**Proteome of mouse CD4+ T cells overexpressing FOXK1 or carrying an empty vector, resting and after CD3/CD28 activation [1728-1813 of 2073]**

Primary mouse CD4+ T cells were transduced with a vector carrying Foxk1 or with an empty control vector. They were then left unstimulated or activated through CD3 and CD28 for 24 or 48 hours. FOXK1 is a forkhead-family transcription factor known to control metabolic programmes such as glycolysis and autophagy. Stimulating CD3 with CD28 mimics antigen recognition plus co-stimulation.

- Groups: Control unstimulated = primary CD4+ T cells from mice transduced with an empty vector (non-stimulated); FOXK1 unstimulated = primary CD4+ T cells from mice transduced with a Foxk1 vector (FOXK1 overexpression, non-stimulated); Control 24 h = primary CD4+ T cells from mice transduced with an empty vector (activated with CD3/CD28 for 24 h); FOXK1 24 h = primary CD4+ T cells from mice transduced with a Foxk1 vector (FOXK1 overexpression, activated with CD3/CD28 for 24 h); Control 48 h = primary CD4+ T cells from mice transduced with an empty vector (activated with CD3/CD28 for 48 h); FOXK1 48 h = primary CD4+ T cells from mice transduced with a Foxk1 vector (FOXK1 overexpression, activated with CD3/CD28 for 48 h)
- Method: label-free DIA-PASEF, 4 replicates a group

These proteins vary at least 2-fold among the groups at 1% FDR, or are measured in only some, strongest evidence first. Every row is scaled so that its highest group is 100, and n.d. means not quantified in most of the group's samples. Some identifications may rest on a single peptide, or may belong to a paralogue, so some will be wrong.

- GTPase KRas (Kras) | Control unstimulated = 100, FOXK1 unstimulated = 77, Control 24 h = 82, FOXK1 24 h = 63, Control 48 h = 45, FOXK1 48 h = 33
- Single stranded DNA binding protein 4 (Ssbp4) | Control unstimulated = 100, FOXK1 unstimulated = 92, Control 24 h = 48, FOXK1 24 h = 51, Control 48 h = 42, FOXK1 48 h = 43
- Laminin subunit alpha-5 (Lama5) | Control unstimulated = n.d., FOXK1 unstimulated = n.d., Control 24 h = 42, FOXK1 24 h = 31, Control 48 h = 100, FOXK1 48 h = 48
- RNA-binding protein 8A (Rbm8a) | Control unstimulated = 100, FOXK1 unstimulated = 90, Control 24 h = 85, FOXK1 24 h = 64, Control 48 h = 56, FOXK1 48 h = 48
- H(+)/Cl(-) exchange transporter 4 (Clcn4) | Control unstimulated = 97, FOXK1 unstimulated = 67, Control 24 h = 100, FOXK1 24 h = n.d., Control 48 h = n.d., FOXK1 48 h = 36
- Copper transport protein ATOX1 (Atox1) | Control unstimulated = 81, FOXK1 unstimulated = 100, Control 24 h = 38, FOXK1 24 h = 72, Control 48 h = 69, FOXK1 48 h = 92
- Tubulin monoglutamylase TTLL4 (Ttll4) | Control unstimulated = n.d., FOXK1 unstimulated = 33, Control 24 h = 54, FOXK1 24 h = 86, Control 48 h = 66, FOXK1 48 h = 100
- GTPase NRas (Nras) | Control unstimulated = 100, FOXK1 unstimulated = 84, Control 24 h = 82, FOXK1 24 h = 69, Control 48 h = 58, FOXK1 48 h = 36
- Oxidized low-density lipoprotein receptor 1 (Olr1) | Control unstimulated = n.d., FOXK1 unstimulated = n.d., Control 24 h = 52, FOXK1 24 h = 45, Control 48 h = 100, FOXK1 48 h = 78
- UPF0415 protein C7orf25 homolog (Q91WD4) | Control unstimulated = 49, FOXK1 unstimulated = 53, Control 24 h = 72, FOXK1 24 h = 77, Control 48 h = 77, FOXK1 48 h = 100
- DDB1- and CUL4-associated factor 12 (Dcaf12) | Control unstimulated = n.d., FOXK1 unstimulated = 38, Control 24 h = 100, FOXK1 24 h = 67, Control 48 h = 86, FOXK1 48 h = 71
- Membrane-spanning 4-domains subfamily A member 6B (Ms4a6b) | Control unstimulated = 100, FOXK1 unstimulated = 70, Control 24 h = 60, FOXK1 24 h = 25, Control 48 h = 38, FOXK1 48 h = 24
- Chromobox protein homolog 1 (Cbx1) | Control unstimulated = 100, FOXK1 unstimulated = 91, Control 24 h = 72, FOXK1 24 h = 69, Control 48 h = 59, FOXK1 48 h = 49
- Carbonic anhydrase 13 (Ca13) | Control unstimulated = 35, FOXK1 unstimulated = 29, Control 24 h = 33, FOXK1 24 h = 60, Control 48 h = 51, FOXK1 48 h = 100
- E3 ubiquitin-protein ligase RNF138 (Rnf138) | Control unstimulated = 65, FOXK1 unstimulated = 49, Control 24 h = 76, FOXK1 24 h = 85, Control 48 h = 86, FOXK1 48 h = 100
- ATP synthase F(0) complex subunit 8 (Mtatp8) | Control unstimulated = 78, FOXK1 unstimulated = 67, Control 24 h = 100, FOXK1 24 h = 61, Control 48 h = 80, FOXK1 48 h = 30
- Cytochrome c oxidase assembly factor 3 homolog, mitochondrial (Coa3) | Control unstimulated = 80, FOXK1 unstimulated = 62, Control 24 h = 100, FOXK1 24 h = 70, Control 48 h = 84, FOXK1 48 h = 41
- Kinetochore protein Spc24 (Spc24) | Control unstimulated = 57, FOXK1 unstimulated = 100, Control 24 h = 48, FOXK1 24 h = 70, Control 48 h = 56, FOXK1 48 h = 67
- High mobility group protein HMG-I/HMG-Y (Hmga1) | Control unstimulated = 100, FOXK1 unstimulated = 76, Control 24 h = 72, FOXK1 24 h = 54, Control 48 h = 68, FOXK1 48 h = 43
- Securin (Pttg1) | Control unstimulated = 53, FOXK1 unstimulated = 41, Control 24 h = 77, FOXK1 24 h = 87, Control 48 h = 100, FOXK1 48 h = 53
- Terminal nucleotidyltransferase 5A (Tent5a) | Control unstimulated = n.d., FOXK1 unstimulated = n.d., Control 24 h = 39, FOXK1 24 h = 47, Control 48 h = 53, FOXK1 48 h = 100
- Ubiquitin-associated and SH3 domain-containing protein A (Ubash3a) | Control unstimulated = 100, FOXK1 unstimulated = 85, Control 24 h = 94, FOXK1 24 h = 69, Control 48 h = 83, FOXK1 48 h = 49
- DNA annealing helicase and endonuclease ZRANB3 (Zranb3) | Control unstimulated = 79, FOXK1 unstimulated = 100, Control 24 h = 38, FOXK1 24 h = 37, Control 48 h = 35, FOXK1 48 h = 37
- BCL2/adenovirus E1B 19 kDa protein-interacting protein 3-like (Bnip3l) | Control unstimulated = 100, FOXK1 unstimulated = 87, Control 24 h = 48, FOXK1 24 h = 53, Control 48 h = 65, FOXK1 48 h = 55
- T cell receptor delta, constant region (Trdc) | Control unstimulated = 46, FOXK1 unstimulated = 41, Control 24 h = 48, FOXK1 24 h = 43, Control 48 h = 100, FOXK1 48 h = 86
- RIKEN cDNA 4930523C07 gene (4930523C07Rik) | Control unstimulated = 100, FOXK1 unstimulated = 45, Control 24 h = 30, FOXK1 24 h = n.d., Control 48 h = n.d., FOXK1 48 h = n.d.
- Methionine-R-sulfoxide reductase B2, mitochondrial (Msrb2) | Control unstimulated = 100, FOXK1 unstimulated = 81, Control 24 h = 73, FOXK1 24 h = 46, Control 48 h = 84, FOXK1 48 h = 58
- Inactive tyrosine-protein kinase PRAG1 (Prag1) | Control unstimulated = n.d., FOXK1 unstimulated = n.d., Control 24 h = 29, FOXK1 24 h = 73, Control 48 h = 47, FOXK1 48 h = 100
- Prostaglandin reductase 2 (Ptgr2) | Control unstimulated = 92, FOXK1 unstimulated = 100, Control 24 h = 59, FOXK1 24 h = 60, Control 48 h = 51, FOXK1 48 h = 39
- Tetraspanin-4 (Tspan4) | Control unstimulated = n.d., FOXK1 unstimulated = n.d., Control 24 h = 43, FOXK1 24 h = 65, Control 48 h = 91, FOXK1 48 h = 100
- GPN-loop GTPase 2 (Gpn2) | Control unstimulated = 44, FOXK1 unstimulated = 53, Control 24 h = 83, FOXK1 24 h = 86, Control 48 h = 78, FOXK1 48 h = 100
- Small EDRK-rich factor 2 (Serf2) | Control unstimulated = 96, FOXK1 unstimulated = 100, Control 24 h = 66, FOXK1 24 h = 69, Control 48 h = 47, FOXK1 48 h = 46
- Interleukin-27 receptor subunit alpha (Il27ra) | Control unstimulated = 50, FOXK1 unstimulated = 45, Control 24 h = 69, FOXK1 24 h = 85, Control 48 h = 100, FOXK1 48 h = 74
- Protein-glucosylgalactosylhydroxylysine glucosidase (Pgghg) | Control unstimulated = 96, FOXK1 unstimulated = 100, Control 24 h = 58, FOXK1 24 h = 44, Control 48 h = 50, FOXK1 48 h = 48
- Uridine diphosphate glucose pyrophosphatase NUDT22 (Nudt22) | Control unstimulated = n.d., FOXK1 unstimulated = 36, Control 24 h = 65, FOXK1 24 h = 93, Control 48 h = 56, FOXK1 48 h = 100
- Coagulation factor X (F10) | Control unstimulated = 65, FOXK1 unstimulated = 52, Control 24 h = 100, FOXK1 24 h = 64, Control 48 h = 86, FOXK1 48 h = 25
- Tripartite motif-containing protein 30A (Trim30a) | Control unstimulated = 91, FOXK1 unstimulated = 100, Control 24 h = 60, FOXK1 24 h = 71, Control 48 h = 50, FOXK1 48 h = 61
- Protein aurora borealis (Bora) | Control unstimulated = 42, FOXK1 unstimulated = 54, Control 24 h = 58, FOXK1 24 h = 74, Control 48 h = 80, FOXK1 48 h = 100
- Krueppel-like factor 16 (Klf16) | Control unstimulated = 50, FOXK1 unstimulated = 50, Control 24 h = 79, FOXK1 24 h = 97, Control 48 h = 90, FOXK1 48 h = 100
- Predicted gene, 55359 (Gm55359) | Control unstimulated = 48, FOXK1 unstimulated = 41, Control 24 h = 84, FOXK1 24 h = 66, Control 48 h = 100, FOXK1 48 h = 57
- PHD finger protein 11B (Phf11b) | Control unstimulated = 96, FOXK1 unstimulated = 100, Control 24 h = 36, FOXK1 24 h = n.d., Control 48 h = n.d., FOXK1 48 h = n.d.
- Protein mono-ADP-ribosyltransferase PARP12 (Parp12) | Control unstimulated = 100, FOXK1 unstimulated = 85, Control 24 h = 65, FOXK1 24 h = 44, Control 48 h = 44, FOXK1 48 h = 34
- T cell receptor beta, variable 31 (Trbv31) | Control unstimulated = 89, FOXK1 unstimulated = 100, Control 24 h = 71, FOXK1 24 h = 61, Control 48 h = 42, FOXK1 48 h = 28
- Dolichyl-diphosphooligosaccharide--protein glycosyltransferase subunit DAD1 (Dad1) | Control unstimulated = 66, FOXK1 unstimulated = 69, Control 24 h = 100, FOXK1 24 h = 70, Control 48 h = 71, FOXK1 48 h = 33
- Cytochrome c oxidase assembly factor 8 (Coa8) | Control unstimulated = 45, FOXK1 unstimulated = 50, Control 24 h = 86, FOXK1 24 h = 82, Control 48 h = 100, FOXK1 48 h = 72
- Adenosine 5'-monophosphoramidase HINT1 (Hint1) | Control unstimulated = 100, FOXK1 unstimulated = 96, Control 24 h = 68, FOXK1 24 h = 66, Control 48 h = 66, FOXK1 48 h = 48
- Ethanolaminephosphotransferase 1 (Selenoi) | Control unstimulated = 96, FOXK1 unstimulated = 61, Control 24 h = 100, FOXK1 24 h = 54, Control 48 h = 63, FOXK1 48 h = 28
- Potassium voltage-gated channel subfamily A member 3 (Kcna3) | Control unstimulated = 44, FOXK1 unstimulated = 51, Control 24 h = 81, FOXK1 24 h = 66, Control 48 h = 100, FOXK1 48 h = 72
- Myosin, light chain 12A, regulatory, non-sarcomeric (Myl12a) | Control unstimulated = 100, FOXK1 unstimulated = 98, Control 24 h = 93, FOXK1 24 h = 80, Control 48 h = 62, FOXK1 48 h = 47
- AF4/FMR2 family member 3 (Aff3) | Control unstimulated = 100, FOXK1 unstimulated = 90, Control 24 h = 65, FOXK1 24 h = 62, Control 48 h = 52, FOXK1 48 h = 49
- LIM domain-containing protein ajuba (Ajuba) | Control unstimulated = n.d., FOXK1 unstimulated = 37, Control 24 h = 68, FOXK1 24 h = 94, Control 48 h = 86, FOXK1 48 h = 100
- Putative E3 ubiquitin-protein ligase UNKL (Unkl) | Control unstimulated = 38, FOXK1 unstimulated = 52, Control 24 h = 71, FOXK1 24 h = 87, Control 48 h = 82, FOXK1 48 h = 100
- Kelch domain-containing protein 10 (Klhdc10) | Control unstimulated = 43, FOXK1 unstimulated = 38, Control 24 h = 79, FOXK1 24 h = 86, Control 48 h = 100, FOXK1 48 h = 85
- 1-phosphatidylinositol 4,5-bisphosphate phosphodiesterase gamma-2 (Plcg2) | Control unstimulated = 45, FOXK1 unstimulated = 45, Control 24 h = 64, FOXK1 24 h = 54, Control 48 h = 100, FOXK1 48 h = 58
- Heat shock 70 kDa protein 1B (Hspa1b/Hspa1a) | Control unstimulated = 30, FOXK1 unstimulated = 28, Control 24 h = 79, FOXK1 24 h = 100, Control 48 h = 75, FOXK1 48 h = 72
- Heart development protein with EGF-like domains 1 (Heg1) | Control unstimulated = 52, FOXK1 unstimulated = 100, Control 24 h = 76, FOXK1 24 h = 76, Control 48 h = 49, FOXK1 48 h = 39
- UV-stimulated scaffold protein A (Uvssa) | Control unstimulated = 96, FOXK1 unstimulated = 100, Control 24 h = 62, FOXK1 24 h = 58, Control 48 h = 45, FOXK1 48 h = 54
- Large neutral amino acids transporter small subunit 4 (Slc43a2) | Control unstimulated = 85, FOXK1 unstimulated = 100, Control 24 h = 42, FOXK1 24 h = 66, Control 48 h = 52, FOXK1 48 h = 60
- Nuclear receptor coactivator 4 (Ncoa4) | Control unstimulated = n.d., FOXK1 unstimulated = 31, Control 24 h = 60, FOXK1 24 h = 88, Control 48 h = 98, FOXK1 48 h = 100
- Tubulin polyglutamylase complex subunit 1 (Tpgs1) | Control unstimulated = 28, FOXK1 unstimulated = 43, Control 24 h = 32, FOXK1 24 h = 56, Control 48 h = 44, FOXK1 48 h = 100
- Apolipoprotein M (Apom) | Control unstimulated = n.d., FOXK1 unstimulated = 27, Control 24 h = 100, FOXK1 24 h = 43, Control 48 h = 52, FOXK1 48 h = 29
- Protein Churchill (Churc1) | Control unstimulated = 91, FOXK1 unstimulated = 100, Control 24 h = 73, FOXK1 24 h = 84, Control 48 h = 38, FOXK1 48 h = 29
- Mitochondrial coenzyme A transporter SLC25A42 (Slc25a42) | Control unstimulated = 40, FOXK1 unstimulated = 49, Control 24 h = 63, FOXK1 24 h = 72, Control 48 h = 87, FOXK1 48 h = 100
- MICOS complex subunit Mic10 (Micos10) | Control unstimulated = 49, FOXK1 unstimulated = 47, Control 24 h = 76, FOXK1 24 h = 68, Control 48 h = 100, FOXK1 48 h = 69
- Plexin domain-containing protein 2 (Plxdc2) | Control unstimulated = 53, FOXK1 unstimulated = 43, Control 24 h = 58, FOXK1 24 h = 66, Control 48 h = 92, FOXK1 48 h = 100
- Protein YIPF3 (Yipf3) | Control unstimulated = 77, FOXK1 unstimulated = 66, Control 24 h = 94, FOXK1 24 h = 100, Control 48 h = 94, FOXK1 48 h = 37
- DnaJ homolog subfamily B member 12 (Dnajb12) | Control unstimulated = 65, FOXK1 unstimulated = 47, Control 24 h = 91, FOXK1 24 h = 68, Control 48 h = 100, FOXK1 48 h = 64
- Zinc finger protein 260 (Znf260) | Control unstimulated = 62, FOXK1 unstimulated = 100, Control 24 h = 50, FOXK1 24 h = 40, Control 48 h = 30, FOXK1 48 h = 41
- Transforming growth factor beta activator LRRC33 (Nrros) | Control unstimulated = n.d., FOXK1 unstimulated = n.d., Control 24 h = 30, FOXK1 24 h = 49, Control 48 h = 100, FOXK1 48 h = 75
- 11-beta-hydroxysteroid dehydrogenase 1 (Hsd11b1) | Control unstimulated = 94, FOXK1 unstimulated = 100, Control 24 h = 98, FOXK1 24 h = 63, Control 48 h = 57, FOXK1 48 h = 49
- Leucine-rich repeat serine/threonine-protein kinase 1 (Lrrk1) | Control unstimulated = 46, FOXK1 unstimulated = n.d., Control 24 h = 53, FOXK1 24 h = 46, Control 48 h = 100, FOXK1 48 h = 96
- Optineurin (Optn) | Control unstimulated = 49, FOXK1 unstimulated = 80, Control 24 h = 38, FOXK1 24 h = 71, Control 48 h = n.d., FOXK1 48 h = 100
- ATP synthase F(0) complex subunit a (Mtatp6) | Control unstimulated = 47, FOXK1 unstimulated = 35, Control 24 h = 100, FOXK1 24 h = 69, Control 48 h = 86, FOXK1 48 h = 84
- Transmembrane protein 186 (Tmem186) | Control unstimulated = 53, FOXK1 unstimulated = 43, Control 24 h = 80, FOXK1 24 h = 67, Control 48 h = 100, FOXK1 48 h = 93
- Death domain-containing protein CRADD (Cradd) | Control unstimulated = 100, FOXK1 unstimulated = 71, Control 24 h = 61, FOXK1 24 h = 47, Control 48 h = 65, FOXK1 48 h = 59
- Tubulin beta-4B chain (Tubb4b) | Control unstimulated = 100, FOXK1 unstimulated = 93, Control 24 h = 63, FOXK1 24 h = 61, Control 48 h = 60, FOXK1 48 h = 43
- Kelch repeat and BTB domain-containing protein 2 (Kbtbd2) | Control unstimulated = 100, FOXK1 unstimulated = 90, Control 24 h = 74, FOXK1 24 h = 60, Control 48 h = 36, FOXK1 48 h = 61
- E3 ubiquitin-protein ligase RNF130 (Rnf130) | Control unstimulated = n.d., FOXK1 unstimulated = 61, Control 24 h = 43, FOXK1 24 h = 53, Control 48 h = 95, FOXK1 48 h = 100
- CDGSH iron-sulfur domain-containing protein 2 (Cisd2) | Control unstimulated = 82, FOXK1 unstimulated = 71, Control 24 h = 100, FOXK1 24 h = 68, Control 48 h = 56, FOXK1 48 h = 35
- Replication protein A 14 kDa subunit (Rpa3) | Control unstimulated = 94, FOXK1 unstimulated = 100, Control 24 h = 72, FOXK1 24 h = 67, Control 48 h = 74, FOXK1 48 h = 49
- Peroxisomal leader peptide-processing protease (Tysnd1) | Control unstimulated = 44, FOXK1 unstimulated = 47, Control 24 h = 73, FOXK1 24 h = 96, Control 48 h = 81, FOXK1 48 h = 100
- Acyl-coenzyme A diphosphatase FITM2 (Fitm2) | Control unstimulated = 44, FOXK1 unstimulated = 59, Control 24 h = 82, FOXK1 24 h = 93, Control 48 h = 100, FOXK1 48 h = 84
- Protein Jumonji (Jarid2) | Control unstimulated = 70, FOXK1 unstimulated = 46, Control 24 h = 86, FOXK1 24 h = 67, Control 48 h = 100, FOXK1 48 h = 49
- Interleukin-6 receptor subunit beta (Il6st) | Control unstimulated = 100, FOXK1 unstimulated = 80, Control 24 h = 41, FOXK1 24 h = 44, Control 48 h = 67, FOXK1 48 h = 71
- Uracil-DNA glycosylase (Ung) | Control unstimulated = 62, FOXK1 unstimulated = 47, Control 24 h = 92, FOXK1 24 h = 100, Control 48 h = 96, FOXK1 48 h = 93
- Rho GTPase activating protein 12 (Arhgap12) | Control unstimulated = 91, FOXK1 unstimulated = 100, Control 24 h = 64, FOXK1 24 h = 61, Control 48 h = 50, FOXK1 48 h = 63